**Proteins of human serum extracellular vesicles across stages of tuberculosis**

Serum was collected from HIV-negative South African adults who were enrolled as healthy volunteers in a tuberculosis risk study. Extracellular vesicles were precipitated from the serum with a polymer-based reagent, and their proteins were measured by label-free DIA mass spectrometry. Controls did not develop TB within 15 months. Incident TB samples were taken at baseline from people who later developed TB, prevalent TB samples from people diagnosed within 30 days of baseline, and activated TB samples from incident cases at the time of their diagnosis during follow-up.

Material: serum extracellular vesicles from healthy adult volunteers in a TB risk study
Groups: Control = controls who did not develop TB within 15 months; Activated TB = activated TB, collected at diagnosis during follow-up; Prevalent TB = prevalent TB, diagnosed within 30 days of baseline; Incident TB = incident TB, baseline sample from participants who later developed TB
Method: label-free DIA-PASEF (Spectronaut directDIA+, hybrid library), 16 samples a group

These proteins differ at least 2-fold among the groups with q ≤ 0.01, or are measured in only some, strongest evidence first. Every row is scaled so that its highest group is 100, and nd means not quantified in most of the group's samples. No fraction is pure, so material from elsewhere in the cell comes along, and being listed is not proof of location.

gene	protein id	protein	Control	Activated TB	Prevalent TB	Incident TB
CRP	P02741	C-reactive protein	4	100	25	9
SAA1	P0DJI8	Serum amyloid A-1 protein	18	100	24	17
LRG1	P02750	Leucine-rich alpha-2-glycoprotein	37	100	74	42
MYH9	P35579	Myosin-9	65	100	69	46
ORM1	P02763	Alpha-1-acid glycoprotein 1	42	100	62	50
LBP	P18428	Lipopolysaccharide-binding protein	47	94	100	60

The varying proteins are mostly liver-made acute-phase reactants (C-reactive protein, serum amyloid A-1, leucine-rich alpha-2-glycoprotein, alpha-1-acid glycoprotein 1 and LPS-binding protein), consistent with systemic inflammation in active disease. C-reactive protein and serum amyloid A-1 are highest at diagnosis in the activated group, while LPS-binding protein is about equally high in the activated and prevalent groups. Polymer precipitation also brings down abundant soluble serum proteins, so these may not be vesicle cargo.